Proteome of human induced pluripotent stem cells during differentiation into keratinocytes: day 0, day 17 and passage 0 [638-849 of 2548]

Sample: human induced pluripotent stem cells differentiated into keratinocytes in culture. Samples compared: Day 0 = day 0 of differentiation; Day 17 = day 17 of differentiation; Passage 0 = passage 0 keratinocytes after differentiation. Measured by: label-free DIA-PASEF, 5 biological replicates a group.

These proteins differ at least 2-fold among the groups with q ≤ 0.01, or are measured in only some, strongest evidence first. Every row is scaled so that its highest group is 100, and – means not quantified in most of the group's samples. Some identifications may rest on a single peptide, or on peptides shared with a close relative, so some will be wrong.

gene name	description	Day 0	Day 17	Passage 0
SERBP1	SERPINE1 mRNA-binding protein 1	100	32	55
LARP4	La-related protein 4	100	31	57
MELK	Maternal embryonic leucine zipper kinase	100	25	59
MYORG	Myogenesis-regulating glycosidase	25	100	64
NAF1	H/ACA ribonucleoprotein complex non-core subunit NAF1	100	26	39
MASTL	Serine/threonine-protein kinase greatwall	100	27	53
NDRG2	Protein NDRG2	28	100	35
FNDC3B	Fibronectin type III domain-containing protein 3B	31	76	100
ARHGAP10	Rho GTPase-activating protein 10	24	100	75
SET	Protein SET	100	52	32
MSANTD2	Myb/SANT-like DNA-binding domain-containing protein 2	100	30	27
NCAPH	Condensin complex subunit 2	100	26	52
TACC1	Transforming acidic coiled-coil-containing protein 1	24	100	88
CDK5RAP1	Mitochondrial tRNA methylthiotransferase CDK5RAP1	100	25	32
JPH1	Junctophilin-1	100	25	31
PPIC	Peptidyl-prolyl cis-trans isomerase C	17	100	86
PPA2	Inorganic pyrophosphatase 2, mitochondrial	29	100	61
LUC7L	Putative RNA-binding protein Luc7-like 1	100	28	28
PLEKHF2	Pleckstrin homology domain-containing family F member 2	31	97	100
EDRF1	Erythroid differentiation-related factor 1	100	30	51
MTHFD1	C-1-tetrahydrofolate synthase, cytoplasmic	100	35	40
KRT84	Keratin, type II cuticular Hb4	11	27	100
PXN	Paxillin	29	75	100
AKT1	RAC-alpha serine/threonine-protein kinase	32	75	100
TMEM102	Transmembrane protein 102	30	100	52
TST	Thiosulfate sulfurtransferase	32	100	32
NOP14	Nucleolar protein 14	100	34	56
UGP2	UTP--glucose-1-phosphate uridylyltransferase	100	30	29
EPHX1	Epoxide hydrolase 1	75	100	34
MAP7D1	MAP7 domain-containing protein 1	31	74	100
CD46	Membrane cofactor protein	25	85	100
LANCL1	Glutathione S-transferase LANCL1	31	60	100
LDAF1	Lipid droplet assembly factor 1	27	100	45
DCUN1D5	DCN1-like protein 5	100	29	59
IFI30	Gamma-interferon-inducible lysosomal thiol reductase	87	20	100
ABAT	4-aminobutyrate aminotransferase, mitochondrial	27	100	77
SEC31A	Protein transport protein Sec31A	38	98	100
NPC1	NPC intracellular cholesterol transporter 1	29	100	78
HLA-B	HLA class I histocompatibility antigen, B alpha chain	31	30	100
CA8	Carbonic anhydrase-related protein	27	98	100
ACTG2	Actin, gamma-enteric smooth muscle	28	58	100
MEAK7	MTOR-associated protein MEAK7	32	100	97
PWP2	Periodic tryptophan protein 2 homolog	100	33	49
SYNGR2	Synaptogyrin-2	26	100	37
PDE4DIP	Myomegalin	30	100	64
BCAT2	Branched-chain-amino-acid aminotransferase, mitochondrial	26	100	70
MND1	Meiotic nuclear division protein 1 homolog	100	24	29
DERPC	Decreased expression in renal and prostate cancer protein	20	25	100
LMF2	Lipase maturation factor 2	29	89	100
POLA2	DNA polymerase alpha subunit B	100	28	51
RHOG	Rho-related GTP-binding protein RhoG	34	90	100
CGN	Cingulin	86	100	35
RRP7A	Ribosomal RNA-processing protein 7 homolog A	100	31	52
SCAMP4	Secretory carrier-associated membrane protein 4	18	100	29
GEMIN5	Gem-associated protein 5	100	34	48
SEPHS1	Selenide, water dikinase 1	100	37	31
UTP4	U3 small nucleolar RNA-associated protein 4 homolog	100	31	46
GLB1	Beta-galactosidase	31	100	45
LGALS8	Galectin-8	29	96	100
SEPTIN6	Septin-6	31	100	87
KRT6A	Keratin, type II cytoskeletal 6A	16	23	100
FAM3C	Protein FAM3C	29	100	36
GALK2	N-acetylgalactosamine kinase	34	100	73
CPPED1	Serine/threonine-protein phosphatase CPPED1	35	88	100
ATP5F1E	ATP synthase F(1) complex subunit epsilon, mitochondrial	54	100	22
PPP3CA	Protein phosphatase 3 catalytic subunit alpha	34	84	100
DDX10	Probable ATP-dependent RNA helicase DDX10	100	34	46
NOM1	Nucleolar MIF4G domain-containing protein 1	100	30	37
SDAD1	Protein SDA1 homolog	100	36	48
RCL1	RNA 3'-terminal phosphate cyclase-like protein	100	36	52
STRBP	Spermatid perinuclear RNA-binding protein	100	39	33
CHAF1A	Chromatin assembly factor 1 subunit A	100	23	33
MYO6	Unconventional myosin-VI	30	100	48
CHKB	Choline/ethanolamine kinase	29	100	86
TXNIP	Thioredoxin-interacting protein	24	100	35
DMD	Dystrophin	31	56	100
GOPC	Golgi-associated PDZ and coiled-coil motif-containing protein	32	69	100
WDR4	tRNA (guanine-N(7)-)-methyltransferase non-catalytic subunit WDR4	100	33	49
TMEM87B	Transmembrane protein 87B	20	100	40
AAK1	AP2-associated protein kinase 1	35	99	100
RIOK2	Serine/threonine-protein kinase RIO2	100	31	48
UTP18	U3 small nucleolar RNA-associated protein 18 homolog	100	31	38
NLN	Neurolysin, mitochondrial	100	42	35
RGS12	Regulator of G-protein signaling 12	20	71	100
GOLM1	Golgi membrane protein 1	88	100	19
NCOA7	Nuclear receptor coactivator 7	28	77	100
OSBPL10	Oxysterol-binding protein-related protein 10	76	29	100
RBCK1	RanBP-type and C3HC4-type zinc finger-containing protein 1	27	71	100
CENPH	Centromere protein H	100	25	22
NBEA	Neurobeachin	100	42	24
GPX7	Glutathione peroxidase 7	32	64	100
GOLGA3	Golgin subfamily A member 3	37	100	90
RACGAP1	Rac GTPase-activating protein 1	100	28	55
SHTN1	Shootin-1	31	100	95
HEBP1	Heme-binding protein 1	24	100	50
CUX1	Homeobox protein cut-like 1	34	64	100
ABHD11	sn-1-specific diacylglycerol lipase ABHD11	33	100	35
CHAF1B	Chromatin assembly factor 1 subunit B	100	24	34
PFAS	Phosphoribosylformylglycinamidine synthase	100	36	32
ESF1	ESF1 homolog	100	32	39
KCNH3	Voltage-gated inwardly rectifying potassium channel KCNH3	8	92	100
SOAT1	Sterol O-acyltransferase 1	28	90	100
DDX5	Probable ATP-dependent RNA helicase DDX5	100	37	37
MACROH2A2	Core histone macro-H2A.2	32	100	68
HADHB	Trifunctional enzyme subunit beta, mitochondrial	31	100	71
BCAT1	Branched-chain-amino-acid aminotransferase, cytosolic	79	100	31
FYCO1	FYVE and coiled-coil domain-containing protein 1	30	100	81
PINX1	PIN2/TERF1-interacting telomerase inhibitor 1	100	28	42
HMGB2	High mobility group protein B2	100	53	31
MUC16	Mucin-16	36	100	30
RAB14	Ras-related protein Rab-14	37	100	63
AADAT	Kynurenine/alpha-aminoadipate aminotransferase, mitochondrial	24	100	57
PARD6B	Partitioning defective 6 homolog beta	86	100	24
PTS	6-pyruvoyl tetrahydrobiopterin synthase	21	100	53
UNG	Uracil-DNA glycosylase	100	30	38
REEP5	Receptor expression-enhancing protein 5	26	100	50
HP1BP3	Heterochromatin protein 1-binding protein 3	23	100	81
DDX47	Probable ATP-dependent RNA helicase DDX47	100	31	38
SUMF1	Formylglycine-generating enzyme	35	82	100
PIK3R1	Phosphatidylinositol 3-kinase regulatory subunit alpha	33	100	99
GATAD2A	Transcriptional repressor p66-alpha	100	33	67
CYB5R2	NADH-cytochrome b5 reductase 2	79	100	36
NAGA	Alpha-N-acetylgalactosaminidase	29	100	41
DST	Dystonin	35	64	100
LRCH1	Leucine-rich repeat and calponin homology domain-containing protein 1	35	100	96
VAT1	Synaptic vesicle membrane protein VAT-1 homolog	52	100	32
CWC27	Spliceosome-associated protein CWC27 homolog	100	38	40
SAMHD1	Deoxynucleoside triphosphate triphosphohydrolase SAMHD1	92	28	100
KHNYN	Protein KHNYN	34	96	100
PFKFB4	6-phosphofructo-2-kinase/fructose-2,6-bisphosphatase 4	33	100	93
EMG1	Ribosomal RNA small subunit methyltransferase NEP1	100	36	61
WDR43	WD repeat-containing protein 43	100	28	32
VANGL1	Vang-like protein 1	30	50	100
CDCA8	Borealin	100	21	30
RSL1D1	Ribosomal L1 domain-containing protein 1	100	32	40
RFC4	Replication factor C subunit 4	100	35	49
MACROH2A1	Core histone macro-H2A.1	33	95	100
GLS	Glutaminase kidney isoform, mitochondrial	24	100	100
DPP7	Dipeptidyl peptidase 2	22	88	100
NOC2L	Nucleolar complex protein 2 homolog	100	32	42
ANKRD13A	Ankyrin repeat domain-containing protein 13A	31	76	100
POLD1	DNA polymerase delta catalytic subunit	100	38	46
HECA	Headcase protein homolog	31	96	100
CDK2	Cyclin-dependent kinase 2	33	100	60
AARSD1	Alanyl-tRNA editing protein Aarsd1	100	38	63
PAXX	Protein PAXX	31	100	63
MAP3K20	Mitogen-activated protein kinase kinase kinase 20	29	44	100
TK1	Thymidine kinase, cytosolic	100	24	62
ARMCX3	Armadillo repeat-containing X-linked protein 3	33	73	100
CELF2	CUGBP Elav-like family member 2	100	25	35
RRP36	Ribosomal RNA processing protein 36 homolog	100	27	39
RPRD1A	Regulation of nuclear pre-mRNA domain-containing protein 1A	100	43	33
KLRG2	Killer cell lectin-like receptor subfamily G member 2	27	29	100
RELA	Transcription factor p65	26	100	99
NVL	Nuclear valosin-containing protein-like	100	35	33
PON2	Serum paraoxonase/arylesterase 2	26	100	76
MB21D2	Nucleotidyltransferase MB21D2	37	100	89
RCC2	Protein RCC2	100	34	31
PITRM1	Presequence protease, mitochondrial	38	91	100
GINS3	DNA replication complex GINS protein PSF3	100	26	47
SPAG5	Sperm-associated antigen 5	100	17	32
B3GAT3	Galactosylgalactosylxylosylprotein 3-beta-glucuronosyltransferase 3	29	100	66
UVRAG	UV radiation resistance-associated gene protein	32	100	71
NOL11	Nucleolar protein 11	100	33	45
UTP6	U3 small nucleolar RNA-associated protein 6 homolog	100	30	44
LEMD2	LEM domain-containing protein 2	38	84	100
KLHL22	Kelch-like protein 22	27	95	100
SELENON	Selenoprotein N	100	26	23
BMS1	Ribosome biogenesis protein BMS1 homolog	100	36	47
KEAP1	Kelch-like ECH-associated protein 1	100	35	53
BRWD1	Bromodomain and WD repeat-containing protein 1	100	30	29
AACS	Acetoacetyl-CoA synthetase	100	31	47
SINHCAF	SIN3-HDAC complex-associated factor	100	27	25
SPNS1	Protein spinster homolog 1	37	100	79
PHIP	PH-interacting protein	100	37	37
PTN	Pleiotrophin	23	100	33
YIPF5	Protein YIPF5	30	100	93
STT3B	Dolichyl-diphosphooligosaccharide--protein glycosyltransferase subunit STT3B	35	100	64
NAT14	Probable N-acetyltransferase 14	29	100	56
TCP11L1	T-complex protein 11-like protein 1	28	77	100
TBC1D10B	TBC1 domain family member 10B	33	85	100
TBL3	Transducin beta-like protein 3	100	34	48
DCAF6	DDB1- and CUL4-associated factor 6	25	100	71
NPM1	Nucleophosmin	100	40	34
ASAP1	Arf-GAP with SH3 domain, ANK repeat and PH domain-containing protein 1	35	100	71
FTSJ3	pre-rRNA 2'-O-ribose RNA methyltransferase FTSJ3	100	37	53
ADNP2	Activity-dependent neuroprotector homeobox protein 2	100	27	28
QPRT	Nicotinate-nucleotide pyrophosphorylase [carboxylating]	31	100	40
GGH	Gamma-glutamyl hydrolase	34	100	65
PPP1R3D	Protein phosphatase 1 regulatory subunit 3D	25	100	91
RAB11FIP1	Rab11 family-interacting protein 1	47	100	32
TXNRD2	Thioredoxin reductase 2, mitochondrial	32	100	62
ORC1	Origin recognition complex subunit 1	100	30	45
DDX27	Probable ATP-dependent RNA helicase DDX27	100	37	43
NOC4L	Nucleolar complex protein 4 homolog	100	35	62
GTF2I	General transcription factor II-I	100	40	39
BLVRB	Flavin reductase (NADPH)	31	70	100
DDX24	ATP-dependent RNA helicase DDX24	100	34	47
WDR36	WD repeat-containing protein 36	100	36	44
CHMP3	Charged multivesicular body protein 3	32	98	100
CCDC137	Coiled-coil domain-containing protein 137	100	28	58
NSUN5	28S rRNA (cytosine-C(5))-methyltransferase	100	32	33
PPAN	Suppressor of SWI4 1 homolog	100	33	53
SLC41A3	Solute carrier family 41 member 3	30	100	59
GM2A	Ganglioside GM2 activator	22	100	59
OSTF1	Osteoclast-stimulating factor 1	30	90	100
ATP2B1	Plasma membrane calcium-transporting ATPase 1	30	100	55
DSTN	Destrin	38	100	96
LNPK	Endoplasmic reticulum junction formation protein lunapark	29	100	85
MARCHF5	E3 ubiquitin-protein ligase MARCHF5	33	80	100
PRKAG1	5'-AMP-activated protein kinase subunit gamma-1	36	100	93
CPNE8	Copine-8	32	87	100